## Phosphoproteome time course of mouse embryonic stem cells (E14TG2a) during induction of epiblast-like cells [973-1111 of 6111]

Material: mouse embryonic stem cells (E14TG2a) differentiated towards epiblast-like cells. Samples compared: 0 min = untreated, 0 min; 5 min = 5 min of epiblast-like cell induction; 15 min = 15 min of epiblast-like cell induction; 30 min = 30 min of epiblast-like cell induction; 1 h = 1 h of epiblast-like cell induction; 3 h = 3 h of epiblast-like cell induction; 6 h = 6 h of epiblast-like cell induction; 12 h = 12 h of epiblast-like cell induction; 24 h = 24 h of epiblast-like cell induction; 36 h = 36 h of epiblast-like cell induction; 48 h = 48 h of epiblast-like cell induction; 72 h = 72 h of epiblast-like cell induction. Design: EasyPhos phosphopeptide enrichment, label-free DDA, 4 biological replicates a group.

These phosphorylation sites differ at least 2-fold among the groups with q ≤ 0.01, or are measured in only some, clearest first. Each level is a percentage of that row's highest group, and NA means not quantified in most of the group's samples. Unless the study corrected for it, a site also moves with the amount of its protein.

gene	residue	accession	0 min	5 min	15 min	30 min	1 h	3 h	6 h	12 h	24 h	36 h	48 h	72 h
Dnmt3b	S171	O88509	NA	NA	2	NA	3	NA	NA	2	18	36	96	100
Niban2	S650 and/or S653	Q8R1F1	NA	72	100	73	85	37	39	22	37	34	7	NA
Zbtb44	S165	Q8R0A2	100	82	79	61	65	92	93	99	45	21	16	NA
Tsc2	S1130	Q61037	33	64	100	40	19	12	7	13	11	36	14	13
Nsd1	S2262	O88491	26	26	32	17	21	NA	35	32	66	100	44	31
Gga3	S559	Q8BMI3	19	100	98	63	85	35	34	23	46	77	30	35
Eif4ebp1	T36	Q60876	14	35	16	31	33	54	52	79	66	100	77	19
Atxn2l	S683	Q7TQH0	7	22	18	23	53	72	79	100	75	54	61	57
Ranbp2	S947	Q9ERU9	95	100	72	58	75	67	75	75	90	99	25	11
Ptbp1	S457	P17225	35	28	27	NA	12	16	21	24	36	30	63	100
Zic5	S559	Q7TQ40	20	33	38	45	53	29	24	32	70	78	82	100
Hjurp	S613	Q6PG16	19	26	25	29	18	38	35	57	71	100	83	72
Gys1	S647	Q9Z1E4	26	89	69	93	100	NA	NA	NA	9	NA	NA	6
Casp3	S12	P70677	28	24	18	22	30	31	25	31	37	55	100	80
Pabpn1	S91	Q8CCS6	24	23	22	18	16	10	11	13	12	13	100	54
Dnmt3l	S26	Q9CWR8	NA	NA	NA	NA	NA	NA	4	20	82	100	86	25
Tasor2	S1990	Q5DTT3	NA	NA	NA	NA	NA	NA	NA	NA	9	46	83	100
Brpf3	S17	B2KF05	98	100	99	84	96	96	85	62	38	36	32	43
Brpf3	S19	B2KF05	98	100	99	84	96	96	85	62	38	36	32	43
Zc3hav1	S350	D3Z5I1	100	71	62	78	78	99	73	84	41	9	NA	NA
Mapk14	T180	P47811	100	85	79	31	13	10	8	13	11	11	18	10
Ung	S57	P97931	59	24	23	14	20	26	31	41	77	100	79	38
Rasgrp2	S565	Q9QUG9	14	33	36	64	47	23	7	10	16	100	39	43
Ppp4r4	S777	Q8C0Y0	5	8	8	6	8	7	NA	3	5	16	25	100
Ect2	S9	Q07139	18	64	100	78	97	57	30	17	24	29	20	23
Yes1	S30	Q04736	39	51	57	100	65	53	54	33	33	17	8	10
Cmtr1	S27	Q9DBC3	53	100	67	81	64	25	2	NA	8	22	40	43
Wdr62	S1238	Q3U3T8	52	91	77	100	67	26	17	NA	NA	14	NA	NA
Pkn2	S301 and/or S305	Q8BWW9	36	85	100	87	45	33	35	19	35	42	26	34
Map4	S871	P27546	100	55	40	39	53	46	53	54	49	28	21	13
Hells	S498	Q60848	24	51	43	29	25	20	34	30	56	90	100	42
Zcchc8	S423	Q9CYA6	NA	95	100	54	45	10	9	8	5	7	11	8
Macroh2a1	S173	Q9QZQ8	84	100	85	66	84	75	74	53	31	17	NA	NA
Smtnl2	S252	Q8CI12	15	100	56	20	14	6	8	4	3	NA	8	NA
Camk2b	S367	P28652	27	47	77	78	100	81	42	21	31	23	24	54
Helz	S1786	Q6DFV5	16	75	100	72	37	23	10	9	8	9	26	16
Prkd3	S213 and/or S216	Q8K1Y2	94	91	100	72	49	NA	11	12	12	36	NA	41
Rtn4	T430	Q99P72	48	82	89	100	92	82	52	27	41	41	35	23
Mapk14	Y182	P47811	100	87	82	31	13	10	8	13	12	11	18	11
Tbc1d10b	S693	Q8BHL3	67	88	100	68	70	61	67	52	59	54	22	23
Fam234b	S30 and/or S33	Q8BYI8	77	69	71	68	78	73	90	100	55	26	30	42
Ctnnd1	S4	P30999	72	44	24	14	8	16	50	100	95	78	49	82
Fip1l1	T495	D3Z4V2	84	98	100	7	10	12	17	63	21	13	19	14
Rims3	S297	Q80U57	25	10	NA	NA	NA	23	27	35	33	33	50	100
Ranbp2	T896	Q9ERU9	100	71	61	59	67	59	65	62	88	69	28	18
Znf704	S232	Q9ERQ3	NA	83	100	62	44	NA	NA	8	NA	NA	NA	NA
Lin28a	S3	Q8K3Y3	26	24	21	NA	NA	NA	15	37	54	100	90	100
Maf1	S75	Q9D0U6	NA	NA	10	41	50	49	47	48	69	100	39	30
Pxn	S126	Q8VI36	7	47	63	93	100	49	22	12	30	37	32	25
Plec	S4393	Q9QXS1	62	55	42	19	22	41	90	100	57	48	35	16
Znf687	S254	Q9D2D7	34	32	29	28	34	30	28	19	11	9	33	100
Nasp	S209	Q99MD9	11	19	20	13	14	11	16	15	13	14	73	100
Eif4b	S497	Q8BGD9	31	88	97	98	86	46	23	31	29	79	69	100
Srpk2	S477	O54781	25	20	13	11	11	32	58	64	72	73	100	97
Tasor2	S1378	Q5DTT3	10	13	22	22	18	16	NA	8	NA	47	78	100
Dbnl	S277	Q62418	8	100	79	36	24	9	NA	NA	NA	15	8	NA
Mettl3	S50	Q8C3P7	100	35	26	21	18	36	48	29	25	24	48	73
Vcpip1	S756	Q8CDG3	14	36	38	38	49	60	89	88	100	50	26	38
Tnrc18	S1062	Q80WC3	97	100	72	83	71	80	75	66	44	35	26	17
Map4	S914	P27546	32	32	29	58	89	90	100	99	69	38	26	17
Thrap3	S243	Q569Z6	47	100	92	90	69	40	31	36	34	42	45	53
Cdc6	S75	O89033	55	32	21	31	25	31	38	69	72	100	39	14
Znf687	T377	Q9D2D7	39	98	100	88	46	11	13	NA	NA	NA	NA	18
Prrc2b	S1469	Q7TPM1	66	100	75	94	91	76	96	60	46	38	24	21
Marcksl1	S104	P28667	68	78	56	100	86	40	19	13	14	32	55	41
Bcl9	S104	Q9D219	32	90	78	100	68	23	10	10	23	34	37	56
Mast2	S205	E9Q1Q1	NA	100	90	87	71	27	24	NA	10	25	15	NA
Phldb1	S553	Q6PDH0	12	NA	NA	NA	NA	NA	23	100	59	12	33	46
Arfgef2	T623	A2A5R2	52	84	100	64	41	22	12	23	6	24	14	12
Rhbdf2	S359	Q80WQ6	NA	100	84	77	74	36	15	12	NA	15	11	19
Tcf20	S1397 and/or S1400	Q9EPQ8	41	100	85	57	32	13	13	14	14	17	15	14
Eps15l1	S241	Q60902	100	67	57	53	52	51	13	6	8	45	20	28
Edc3	S131	Q8K2D3	32	34	29	29	37	54	59	72	64	100	89	41
Lmo7	S1446	E9PYF4	41	39	44	66	46	35	51	80	100	54	35	13
Aff1	S755 and/or S760	O88573	49	94	100	82	69	42	51	39	25	20	26	20
Usp39	S96	Q3TIX9	NA	NA	NA	6	NA	NA	NA	20	NA	76	100	NA
Arid1b	S1819	E9Q4N7	100	69	86	57	56	78	74	54	41	21	29	54
Zc3h3	S380	Q8CHP0	26	100	93	91	93	51	39	36	23	32	20	28
Bop1	S14	P97452	28	20	25	23	26	56	64	58	49	100	85	85
Akap12	S1462	Q9WTQ5	100	89	96	40	NA	NA	NA	NA	NA	NA	2	NA
Pfkl	S775	P12382	60	100	92	NA	55	9	21	12	NA	32	38	38
Fam53b	S168	Q8BGR5	100	71	84	90	87	74	63	54	33	21	25	34
Fnip2	S721	Q80TD3	17	32	21	24	37	39	37	63	82	100	21	8
Washc2	S873	Q6PGL7	18	100	68	41	36	12	4	NA	NA	20	11	9
Dusp6	S351	Q9DBB1	NA	18	14	13	13	60	44	24	32	100	45	93
Kit	S748	P05532	17	100	95	79	55	20	NA	NA	NA	NA	NA	NA
Rps6kb1	S441	Q8BSK8	20	100	97	78	76	45	33	28	16	42	27	25
Map7d1	S544	A2AJI0	13	15	15	19	22	19	22	30	30	37	57	100
Grb10	S501 and/or S503	Q60760	NA	NA	NA	NA	NA	10	23	45	50	94	100	42
Myof	S174	Q69ZN7	100	68	74	79	77	80	61	54	49	33	20	NA
Tasor2	S1374	Q5DTT3	10	13	22	22	18	16	NA	8	NA	47	86	100
Zmynd8	S674	A2A484	NA	5	NA	6	NA	NA	NA	5	NA	10	40	100
Phf6	S145	Q9D4J7	21	20	25	39	25	25	30	50	100	83	57	60
Hnrnpu	S58	Q8VEK3	33	30	29	15	11	11	13	14	14	12	100	53
Pou2f3	S395	P31362	57	72	78	100	91	40	25	21	29	43	35	15
Tgif2	S153	Q8C0Y1	25	89	94	100	58	NA	14	NA	27	30	35	28
Map1b	T1784	P14873	12	63	69	100	93	75	52	45	12	76	94	98
Nes	S977	Q6P5H2	100	73	57	89	59	69	52	51	34	NA	11	52
Clasp2	S461	Q8BRT1	7	41	44	49	51	88	100	85	44	34	72	73
Setd1a	T1247	E9PYH6	41	79	100	80	NA	NA	8	NA	6	9	NA	9
Rc3h1	S770 and/or S777	Q4VGL6	33	93	83	100	84	50	26	21	29	26	NA	24
Baiap2	S455	Q8BKX1	100	30	24	35	33	61	94	87	63	39	27	18
Zfhx2	S1728	Q2MHN3	61	73	65	100	87	75	57	39	23	7	NA	19
Frmd6	S511	Q8C0V9	62	37	39	44	46	100	91	22	18	11	NA	NA
Racgap1	S207	Q9WVM1	21	9	NA	9	10	11	11	15	20	41	100	29
Smg7	S533	Q5RJH6	NA	82	100	91	35	NA	NA	NA	NA	15	NA	NA
Cobl	S655	Q5NBX1	99	98	74	48	100	32	69	89	85	43	11	NA
Cnot2	S157	Q8C5L3	NA	100	67	34	26	NA	NA	5	7	12	NA	NA
Rragc	S15	Q99K70	14	32	28	38	67	67	70	71	88	100	72	27
Q922M7	S189	Q922M7	25	67	68	96	100	54	35	29	29	30	35	40
Dnm1	S778	P39053	73	87	80	90	79	95	100	81	26	12	21	85
Iws1	T672	Q8C1D8	30	100	86	50	36	36	27	18	27	43	21	13
Kank3	S176	Q9Z1P7	29	100	87	70	64	47	35	42	57	22	14	11
Tfg	S198	Q9Z1A1	96	100	84	66	31	10	25	22	19	17	6	18
Myo10	T1162	F8VQB6	49	72	62	100	62	80	77	82	84	96	71	18
Morc3	S563	F7BJB9	50	100	95	78	48	20	27	18	33	36	37	23
Melk	S399	Q61846	100	66	67	20	36	41	65	75	85	75	58	42
Eif4ebp2	T82	P70445	NA	6	11	7	NA	16	17	27	33	100	23	5
Atxn10	S430	P28658	22	21	21	15	11	10	8	10	12	13	100	55
Map4	S1046	P27546	44	23	24	64	80	94	100	85	63	46	31	22
Hdgfl2	S450	Q3UMU9	21	100	96	89	67	50	41	39	46	83	56	33
Larp1	S498	Q6ZQ58	19	33	25	33	46	51	60	58	64	74	100	84
Hspa4	T540	Q61316	27	62	96	100	85	39	26	21	30	36	43	38
Map2k1	S218	P31938	48	64	100	38	21	9	7	8	3	6	6	7
Sec22b	S137	O08547	50	100	87	51	26	14	NA	NA	9	9	8	NA
Tns3	S437	Q5SSZ5	92	88	68	40	27	37	39	88	100	61	21	10
Apc	S1855	Q61315	100	85	73	64	17	NA	8	NA	NA	NA	NA	NA
Mast4	S246	Q811L6	31	100	95	74	67	64	35	16	9	14	12	20
Dab2ip	S702	Q3UHC7	59	100	84	85	89	56	44	37	38	39	25	25
Spen	S1077	Q62504	89	100	93	71	40	38	29	23	29	59	33	44
Nherf1	S289	P70441	19	26	19	23	29	38	22	15	NA	17	47	100
Zmynd8	S715	A2A484	12	NA	10	NA	NA	NA	NA	NA	6	9	38	100
Srsf11	S217	F6RDI8	28	83	100	97	74	25	12	17	22	17	26	24
Mis18bp1	S887	Q80WQ8	12	32	28	100	87	38	43	35	14	18	NA	14
Zmym4	S1182	A2A791	33	100	87	97	41	21	21	11	21	30	32	36
Foxo3	S12	Q9WVH4	67	94	100	86	91	60	36	36	33	21	27	63
Rasgrp2	S563	Q9QUG9	NA	45	48	80	75	23	9	10	25	100	71	52
Rlim	S229	Q9WTV7	44	4	29	31	61	100	74	55	68	16	48	81
Parg	S293	O88622	20	42	67	95	100	92	52	17	32	32	49	53